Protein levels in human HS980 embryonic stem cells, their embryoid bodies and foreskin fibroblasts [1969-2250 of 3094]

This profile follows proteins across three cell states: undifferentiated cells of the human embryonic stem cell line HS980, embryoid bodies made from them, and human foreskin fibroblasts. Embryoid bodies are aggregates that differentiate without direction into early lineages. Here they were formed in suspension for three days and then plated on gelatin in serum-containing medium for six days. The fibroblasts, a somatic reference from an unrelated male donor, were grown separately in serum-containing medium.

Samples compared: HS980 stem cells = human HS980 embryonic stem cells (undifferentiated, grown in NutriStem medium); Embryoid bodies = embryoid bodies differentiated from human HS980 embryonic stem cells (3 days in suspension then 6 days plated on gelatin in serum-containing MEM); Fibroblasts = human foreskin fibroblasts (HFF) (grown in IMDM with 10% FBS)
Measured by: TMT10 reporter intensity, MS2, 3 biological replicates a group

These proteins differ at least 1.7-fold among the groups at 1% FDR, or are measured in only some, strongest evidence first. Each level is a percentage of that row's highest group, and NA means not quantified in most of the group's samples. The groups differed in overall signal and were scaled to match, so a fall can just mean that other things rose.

Symbol	Protein id	Description	HS980 stem cells	Embryoid bodies	Fibroblasts
GYG1	P46976	Glycogenin-1	52	65	100
UBE2G1	P62253	Ubiquitin-conjugating enzyme E2 G1	100	100	53
SERPINA3	P01011	Alpha-1-antichymotrypsin	100	42	51
ANXA9	O76027	Annexin A9	50	100	49
RAI1	Q7Z5J4	Retinoic acid-induced protein 1	41	63	100
TAGLN	Q01995	Transgelin	50	57	100
ADGRL2	O95490	Adhesion G protein-coupled receptor L2	73	100	50
HCLS1	P14317	Hematopoietic lineage cell-specific protein	54	44	100
DEK	P35659	Protein DEK	100	96	53
ZNF208	O43345	Zinc finger protein 208	100	51	48
HSD17B7	P56937	3-keto-steroid reductase/17-beta-hydroxysteroid dehydrogenase 7	100	73	52
CTSC	P53634	Dipeptidyl peptidase 1	84	100	50
SEC11C	Q9BY50	Signal peptidase complex catalytic subunit SEC11C	43	50	100
FKBP4	Q02790	Peptidyl-prolyl cis-trans isomerase FKBP4	100	71	51
RBM46	Q8TBY0	Probable RNA-binding protein 46	100	47	43
ABCC1	P33527	Multidrug resistance-associated protein 1	52	60	100
PLEKHB2	Q96CS7	Pleckstrin homology domain-containing family B member 2	33	89	100
FBXO4	Q9UKT5	F-box only protein 4	39	60	100
MID1	O15344	E3 ubiquitin-protein ligase Midline-1	63	100	52
CILP	O75339	Cartilage intermediate layer protein 1	44	51	100
HNRNPD	Q14103	Heterogeneous nuclear ribonucleoprotein D0	95	100	52
TIMM8A	O60220	Mitochondrial import inner membrane translocase subunit Tim8 A	100	91	47
OXSM	Q9NWU1	3-oxoacyl-[acyl-carrier-protein] synthase, mitochondrial	49	75	100
CCDC86	Q9H6F5	Coiled-coil domain-containing protein 86	100	52	62
SH3BP5L	Q7L8J4	SH3 domain-binding protein 5-like	42	39	100
MATN3	O15232	Matrilin-3	38	100	46
DCTD	P32321	Deoxycytidylate deaminase	52	71	100
MED12L	Q86YW9	Mediator of RNA polymerase II transcription subunit 12-like protein	45	100	36
CENPK	Q9BS16	Centromere protein K	100	65	46
LYN	P07948	Tyrosine-protein kinase Lyn	70	100	51
CAPZA1	P52907	F-actin-capping protein subunit alpha-1	52	73	100
PAGR1	Q9BTK6	PAXIP1-associated glutamate-rich protein 1	100	77	49
PDXK	O00764	Pyridoxal kinase	53	56	100
ARHGAP31	Q2M1Z3	Rho GTPase-activating protein 31	50	87	100
ARF4	P18085	ADP-ribosylation factor 4	53	62	100
B4GALT1	P15291	Beta-1,4-galactosyltransferase 1	43	100	81
CBFB	Q13951	Core-binding factor subunit beta	51	67	100
SH3BP4	Q9P0V3	SH3 domain-binding protein 4	52	65	100
LIG3	P49916	DNA ligase 3	100	100	53
MYH10	P35580	Myosin-10	79	100	52
ZFP62	Q8NB50	Zinc finger protein 62 homolog	78	100	40
COMMD10	Q9Y6G5	COMM domain-containing protein 10	52	67	100
CEBPB	P17676	CCAAT/enhancer-binding protein beta	52	76	100
AK3	Q9UIJ7	GTP:AMP phosphotransferase AK3, mitochondrial	52	62	100
TIMP1	P01033	Metalloproteinase inhibitor 1	40	52	100
ESYT2	A0FGR8	Extended synaptotagmin-2	52	100	83
ZNFX1	Q9P2E3	NFX1-type zinc finger-containing protein 1	56	50	100
RAD23A	P54725	UV excision repair protein RAD23 homolog A	48	73	100
CHAF1B	Q13112	Chromatin assembly factor 1 subunit B	100	57	51
COBL	O75128	Protein cordon-bleu	100	99	52
EFR3A	Q14156	Protein EFR3 homolog A	53	100	83
KLK6	Q92876	Kallikrein-6	43	100	38
STEAP1	Q9UHE8	STEAP1 protein	56	45	100
GULP1	Q9UBP9	PTB domain-containing engulfment adapter protein 1	100	71	52
FAM20B	O75063	Glycosaminoglycan xylosylkinase	50	50	100
BRD3	Q15059	Bromodomain-containing protein 3	100	87	52
FOXO4	P98177	Forkhead box protein O4	100	70	51
MGME1	Q9BQP7	Mitochondrial genome maintenance exonuclease 1	100	73	50
LRRFIP1	Q32MZ4	Leucine-rich repeat flightless-interacting protein 1	52	70	100
PYGM	P11217	Glycogen phosphorylase, muscle form	100	78	50
HEXB	P07686	Beta-hexosaminidase subunit beta	52	74	100
TAF10	Q12962	Transcription initiation factor TFIID subunit 10	100	85	52
RPA1	P27694	Replication protein A 70 kDa DNA-binding subunit	94	100	53
ADA	P00813	Adenosine deaminase	48	98	100
HNRNPAB	Q99729	Heterogeneous nuclear ribonucleoprotein A/B	100	91	51
TEAD3	Q99594	Transcriptional enhancer factor TEF-5	49	100	66
ZNF625	Q96I27	Zinc finger protein 625	41	54	100
CD81	P60033	CD81 antigen	57	54	100
INCENP	Q9NQS7	Inner centromere protein	100	55	52
SLC25A13	Q9UJS0	Electrogenic aspartate/glutamate antiporter SLC25A13, mitochondrial	92	100	53
CNST	Q6PJW8	Consortin	58	47	100
EEF1A2	Q05639	Elongation factor 1-alpha 2	100	96	52
TRIM4	Q9C037	E3 ubiquitin-protein ligase TRIM4	51	66	100
ATAD5	Q96QE3	ATPase family AAA domain-containing protein 5	100	62	52
SEPTIN3	Q9UH03	Neuronal-specific septin-3	100	58	49
GINS3	Q9BRX5	DNA replication complex GINS protein PSF3	100	83	49
GALNT6	Q8NCL4	Polypeptide N-acetylgalactosaminyltransferase 6	52	81	100
PDLIM1	O00151	PDZ and LIM domain protein 1	75	100	53
KIF15	Q9NS87	Kinesin-like protein KIF15	100	53	62
SDCCAG8	Q86SQ7	Serologically defined colon cancer antigen 8	46	63	100
DOP1B	Q9Y3R5	Protein DOP1B	50	100	66
ZNF664	Q8N3J9	Zinc finger protein 664	57	100	43
WDR47	O94967	WD repeat-containing protein 47	52	68	100
SLC20A1	Q8WUM9	Sodium-dependent phosphate transporter 1	76	49	100
MPLKIP	Q8TAP9	M-phase-specific PLK1-interacting protein	100	31	35
PUDP	Q08623	Pseudouridine-5'-phosphatase	50	100	50
RABGAP1L	Q5R372	Rab GTPase-activating protein 1-like	52	60	100
SSX2IP	Q9Y2D8	Afadin- and alpha-actinin-binding protein	39	34	100
SCARA3	Q6AZY7	Scavenger receptor class A member 3	36	100	68
NAF1	Q96HR8	H/ACA ribonucleoprotein complex non-core subunit NAF1	100	53	52
TMEM164	Q5U3C3	Transmembrane protein 164	68	100	31
CD320	Q9NPF0	CD320 antigen	100	48	67
XPO5	Q9HAV4	Exportin-5	100	78	53
TRIP11	Q15643	Thyroid receptor-interacting protein 11	53	61	100
ESYT1	Q9BSJ8	Extended synaptotagmin-1	54	54	100
HNRNPA3	P51991	Heterogeneous nuclear ribonucleoprotein A3	85	100	53
ELF1	P32519	ETS-related transcription factor Elf-1	49	100	63
SIN3A	Q96ST3	Paired amphipathic helix protein Sin3a	100	92	53
SLC25A21	Q9BQT8	Mitochondrial 2-oxodicarboxylate carrier	100	49	43
SLC16A7	O60669	Monocarboxylate transporter 2	48	48	100
SDC1	P18827	Syndecan-1	50	75	100
CTDSPL2	Q05D32	CTD small phosphatase-like protein 2	86	100	50
YEATS4	O95619	YEATS domain-containing protein 4	100	94	54
ABHD6	Q9BV23	Monoacylglycerol lipase ABHD6	36	100	79
PPM1H	Q9ULR3	Protein phosphatase 1H	82	100	50
CADM4	Q8NFZ8	Cell adhesion molecule 4	100	67	47
SFXN5	Q8TD22	Sideroflexin-5	91	100	41
ASNS	P08243	Asparagine synthetase [glutamine-hydrolyzing]	100	53	86
SMARCE1	Q969G3	SWI/SNF-related matrix-associated actin-dependent regulator of chromatin subfamily E member 1	97	100	52
PIK3CA	P42336	Phosphatidylinositol 4,5-bisphosphate 3-kinase catalytic subunit alpha isoform	38	63	100
C6orf132	Q5T0Z8	Uncharacterized protein C6orf132	100	68	53
MCM5	P33992	DNA replication licensing factor MCM5	100	73	53
ARMCX4	Q5H9R4	Armadillo repeat-containing X-linked protein 4	100	67	52
SPIRE1	Q08AE8	Protein spire homolog 1	43	42	100
MAPKAPK5	Q8IW41	MAP kinase-activated protein kinase 5	100	65	44
LYSMD2	Q8IV50	LysM and putative peptidoglycan-binding domain-containing protein 2	33	46	100
TMX4	Q9H1E5	Thioredoxin-related transmembrane protein 4	48	72	100
CLIC4	Q9Y696	Chloride intracellular channel protein 4	53	89	100
HSD17B4	P51659	Peroxisomal multifunctional enzyme type 2	100	53	59
PAK1	Q13153	Serine/threonine-protein kinase PAK 1	100	80	53
MORC2	Q9Y6X9	ATPase MORC2	100	77	53
PDCD6IP	Q8WUM4	Programmed cell death 6-interacting protein	53	82	100
USP48	Q86UV5	Ubiquitin carboxyl-terminal hydrolase 48	100	83	53
ACTR1B	P42025	Beta-centractin	52	79	100
SMARCA4	P51532	SWI/SNF-related matrix-associated actin-dependent regulator of chromatin subfamily A member 4	100	89	53
PRKAR2B	P31323	cAMP-dependent protein kinase type II-beta regulatory subunit	100	87	53
HS1BP3	Q53T59	HCLS1-binding protein 3	51	100	87
DNAJB2	P25686	DnaJ homolog subfamily B member 2	50	57	100
TM7SF3	Q9NS93	Transmembrane 7 superfamily member 3	62	47	100
FCHSD1	Q86WN1	F-BAR and double SH3 domains protein 1	45	58	100
VPS35L	Q7Z3J2	VPS35 endosomal protein-sorting factor-like	51	74	100
RAP1A	P62834	Ras-related protein Rap-1A	51	70	100
ZHX3	Q9H4I2	Zinc fingers and homeoboxes protein 3	49	48	100
SOD2	P04179	Superoxide dismutase [Mn], mitochondrial	70	53	100
TES	Q9UGI8	Testin	53	100	85
ATP11A	P98196	Phospholipid-transporting ATPase IH	50	100	53
HNRNPH2	P55795	Heterogeneous nuclear ribonucleoprotein H2	72	100	53
RASSF2	P50749	Ras association domain-containing protein 2	51	100	64
TMEM214	Q6NUQ4	Transmembrane protein 214	54	57	100
INPP1	P49441	Inositol polyphosphate 1-phosphatase	46	44	100
SLC15A4	Q8N697	Solute carrier family 15 member 4	54	57	100
VPS11	Q9H270	Vacuolar protein sorting-associated protein 11 homolog	53	79	100
PPP1R7	Q15435	Protein phosphatase 1 regulatory subunit 7	53	75	100
GYPC	P04921	Glycophorin-C	51	43	100
MTUS2	Q5JR59	Microtubule-associated tumor suppressor candidate 2	43	100	47
KDSR	Q06136	3-ketodihydrosphingosine reductase	52	60	100
HSPB6	O14558	Heat shock protein beta-6	53	52	100
CDCA8	Q53HL2	Borealin	100	53	53
FAT1	Q14517	Protocadherin Fat 1	62	53	100
USP43	Q70EL4	Ubiquitin carboxyl-terminal hydrolase 43	57	100	45
LARP7	Q4G0J3	La-related protein 7	53	100	66
AEN	Q8WTP8	Apoptosis-enhancing nuclease	100	48	50
MAP2K7	O14733	Dual specificity mitogen-activated protein kinase kinase 7	100	80	52
PXN	P49023	Paxillin	53	67	100
SERPINF1	P36955	Pigment epithelium-derived factor	100	50	46
TBC1D8	O95759	TBC1 domain family member 8	97	100	50
POLR1G	O15446	DNA-directed RNA polymerase I subunit RPA34	100	66	53
OGFOD1	Q8N543	Prolyl 3-hydroxylase OGFOD1	100	60	53
ACOX1	Q15067	Peroxisomal acyl-coenzyme A oxidase 1	53	64	100
DENND5A	Q6IQ26	DENN domain-containing protein 5A	53	57	100
TPD52L2	O43399	Tumor protein D54	51	61	100
NAGK	Q9UJ70	N-acetyl-D-glucosamine kinase	54	86	100
RAB17	Q9H0T7	Ras-related protein Rab-17	100	84	52
FASTKD2	Q9NYY8	FAST kinase domain-containing protein 2, mitochondrial	100	54	56
SACS	Q9NZJ4	Sacsin	72	53	100
C2CD2	Q9Y426	C2 domain-containing protein 2	44	100	93
FLOT1	O75955	Flotillin-1	60	54	100
PTMA	P06454	Prothymosin alpha	96	100	52
CALR	P27797	Calreticulin	51	55	100
CUX1	P39880	Homeobox protein cut-like 1	53	61	100
FAM136A	Q96C01	Protein FAM136A	100	71	49
PPM1B	O75688	Protein phosphatase 1B	98	100	54
EPS8L1	Q8TE68	Epidermal growth factor receptor kinase substrate 8-like protein 1	57	100	45
NOC2L	Q9Y3T9	Nucleolar complex protein 2 homolog	100	73	53
LUC7L3	O95232	Luc7-like protein 3	100	87	53
STIM2	Q9P246	Stromal interaction molecule 2	54	54	100
IKBKB	O14920	Inhibitor of nuclear factor kappa-B kinase subunit beta	53	71	100
SRPRB	Q9Y5M8	Signal recognition particle receptor subunit beta	57	54	100
NEDD1	Q8NHV4	Protein NEDD1	52	72	100
MPZL1	O95297	Myelin protein zero-like protein 1	53	100	81
ATXN7L3B	Q96GX2	Ataxin-7-like protein 3B	100	86	51
IFFO2	Q5TF58	Intermediate filament family orphan 2	45	47	100
HMBOX1	Q6NT76	Homeobox-containing protein 1	38	54	100
SLC12A4	Q9UP95	Solute carrier family 12 member 4	54	71	100
PRKCH	P24723	Protein kinase C eta type	53	81	100
ZNHIT3	Q15649	Zinc finger HIT domain-containing protein 3	100	53	51
ACTR3	P61158	Actin-related protein 3	54	69	100
RRP36	Q96EU6	Ribosomal RNA processing protein 36 homolog	100	56	53
UHRF1	Q96T88	E3 ubiquitin-protein ligase UHRF1	100	53	68
SEMA6A	Q9H2E6	Semaphorin-6A	100	78	54
TSPAN6	O43657	Tetraspanin-6	100	83	49
SSC5D	A1L4H1	Soluble scavenger receptor cysteine-rich domain-containing protein SSC5D	31	53	100
GPRASP3	Q6PI77	G protein-coupled receptor associated sorting protein 3	100	45	58
SLC9A7	Q96T83	Sodium/hydrogen exchanger 7	51	62	100
PSPC1	Q8WXF1	Paraspeckle component 1	76	100	53
IQGAP1	P46940	Ras GTPase-activating-like protein IQGAP1	54	86	100
ZFHX3	Q15911	Zinc finger homeobox protein 3	52	100	99
UGDH	O60701	UDP-glucose 6-dehydrogenase	54	59	100
SET/SETSIP	Q01105	Protein SET	100	100	54
TTC19	Q6DKK2	Tetratricopeptide repeat protein 19, mitochondrial	77	100	46
SEMA4B	Q9NPR2	Semaphorin-4B	100	53	46
GTF2I	P78347	General transcription factor II-I	100	70	53
HCCS	P53701	Holocytochrome c-type synthase	100	78	53
MAD2L1	Q13257	Mitotic spindle assembly checkpoint protein MAD2A	100	65	51
SDC4	P31431	Syndecan-4	53	100	73
STAMBPL1	Q96FJ0	AMSH-like protease	38	47	100
HNRNPC	B4DY08	Heterogeneous nuclear ribonucleoprotein C	100	98	55
L3HYPDH	Q96EM0	Trans-3-hydroxy-L-proline dehydratase	49	48	100
FOXK1	P85037	Forkhead box protein K1	52	72	100
GOLM2	Q6P4E1	Protein GOLM2	64	54	100
LIFR	P42702	Leukemia inhibitory factor receptor	51	100	56
NCS1	P62166	Neuronal calcium sensor 1	63	50	100
NID2	Q14112	Nidogen-2	54	100	76
PDLIM5	Q96HC4	PDZ and LIM domain protein 5	54	61	100
DOCK7	Q96N67	Dedicator of cytokinesis protein 7	54	69	100
CPS1	P31327	Carbamoyl-phosphate synthase [ammonia], mitochondrial	65	100	54
MYO1D	O94832	Unconventional myosin-Id	51	87	100
FPGT	O14772	Fucose-1-phosphate guanylyltransferase	48	100	76
LAMA2	P24043	Laminin subunit alpha-2	58	50	100
TFRC	P02786	Transferrin receptor protein 1	54	87	100
DCTN6	O00399	Dynactin subunit 6	54	64	100
SLC35B2	Q8TB61	Adenosine 3'-phospho 5'-phosphosulfate transporter 1	55	55	100
FAHD1	Q6P587	Oxaloacetate tautomerase FAHD1, mitochondrial	53	69	100
SKA2	Q8WVK7	Spindle and kinetochore-associated protein 2	100	60	49
SELENOM	Q8WWX9	Selenoprotein M	43	69	100
ARMCX1	Q9P291	Armadillo repeat-containing X-linked protein 1	100	64	54
DCBLD2	Q96PD2	Discoidin, CUB and LCCL domain-containing protein 2	50	51	100
PLEKHG4B	Q96PX9	Pleckstrin homology domain-containing family G member 4B	69	100	46
ARHGAP44	Q17R89	Rho GTPase-activating protein 44	44	100	58
SNX29	Q8TEQ0	Sorting nexin-29	50	66	100
SNX6	Q9UNH7	Sorting nexin-6	54	100	97
ZYX	Q15942	Zyxin	56	52	100
TMT1B	Q6UX53	Thiol S-methyltransferase TMT1B	59	100	47
NSDHL	Q15738	Sterol-4-alpha-carboxylate 3-dehydrogenase, decarboxylating	100	77	54
ZNF532	Q9HCE3	Zinc finger protein 532	100	77	54
TCEAL4	Q96EI5	Transcription elongation factor A protein-like 4	100	95	54
UGT8	Q16880	2-hydroxyacylsphingosine 1-beta-galactosyltransferase	48	77	100
CTSH	P09668	Pro-cathepsin H	54	100	44
FAM177A1	Q8N128	Protein FAM177A1	52	69	100
BCKDHB	P21953	2-oxoisovalerate dehydrogenase subunit beta, mitochondrial	52	100	65
KIF1C	O43896	Kinesin-like protein KIF1C	57	55	100
CLSTN1	O94985	Calsyntenin-1	76	100	54
VPS26C	O14972	Vacuolar protein sorting-associated protein 26C	51	71	100
ACAD8	Q9UKU7	Isobutyryl-CoA dehydrogenase, mitochondrial	100	82	52
LRCH1	Q9Y2L9	Leucine-rich repeat and calponin homology domain-containing protein 1	55	100	99
SHOC2	Q9UQ13	Leucine-rich repeat protein SHOC-2	54	71	100
DUSP3	P51452	Dual specificity protein phosphatase 3	46	84	100
LASP1	Q14847	LIM and SH3 domain protein 1	54	80	100
TKFC	Q3LXA3	Triokinase/FMN cyclase	57	100	55
DAPK1	P53355	Death-associated protein kinase 1	100	95	55
DHRS4	Q9BTZ2	Dehydrogenase/reductase SDR family member 4	62	54	100
LZTS1	Q9Y250	Leucine zipper putative tumor suppressor 1	100	52	63
THOC2	Q8NI27	THO complex subunit 2	97	100	55
PPM1L	Q5SGD2	Protein phosphatase 1L	72	100	42
COPG1	Q9Y678	Coatomer subunit gamma-1	54	61	100
POMP	Q9Y244	Proteasome maturation protein	100	70	54
SLC23A2	Q9UGH3	Solute carrier family 23 member 2	40	100	45
SCAF11	Q99590	Protein SCAF11	74	100	54
ZNF451	Q9Y4E5	E3 SUMO-protein ligase ZNF451	100	80	54
WDR74	Q6RFH5	WD repeat-containing protein 74	100	62	51
VAMP4	O75379	Vesicle-associated membrane protein 4	52	65	100
CWC22	Q9HCG8	Pre-mRNA-splicing factor CWC22 homolog	100	79	54
GTF3C4	Q9UKN8	General transcription factor 3C polypeptide 4	100	91	55
SLC27A2	O14975	Long-chain fatty acid transport protein 2	100	69	38
MICAL1	Q8TDZ2	[F-actin]-monooxygenase MICAL1	68	54	100
ITGAV	P06756	Integrin alpha-V	54	69	100
WDCP	Q9H6R7	WD repeat and coiled-coil-containing protein	100	60	53
ST3GAL1	Q11201	CMP-N-acetylneuraminate-beta-galactosamide-alpha-2,3-sialyltransferase 1	22	100	56
RRP1B	Q14684	Ribosomal RNA processing protein 1 homolog B	100	62	54
CDK2AP1	O14519	Cyclin-dependent kinase 2-associated protein 1	100	66	50
COMMD9	Q9P000	COMM domain-containing protein 9	54	80	100
NIPSNAP3A	Q9UFN0	Protein NipSnap homolog 3A	55	78	100
RAB15	P59190	Ras-related protein Rab-15	100	65	45
TRADD	Q15628	Tumor necrosis factor receptor type 1-associated DEATH domain protein	24	43	100
FAM111B	Q6SJ93	Serine protease FAM111B	100	50	60
XPA	P23025	DNA repair protein complementing XP-A cells	43	100	57
CHD1	O14646	Chromodomain-helicase-DNA-binding protein 1	100	75	54
CRELD2	Q6UXH1	Protein disulfide isomerase CRELD2	63	53	100
DCTN3	O75935	Dynactin subunit 3	55	64	100
MTSS2	Q765P7	Protein MTSS 2	54	53	100
LARGE2	Q8N3Y3	Xylosyl- and glucuronyltransferase LARGE2	100	47	58
MGAT2	Q10469	Alpha-1,6-mannosyl-glycoprotein 2-beta-N-acetylglucosaminyltransferase	48	57	100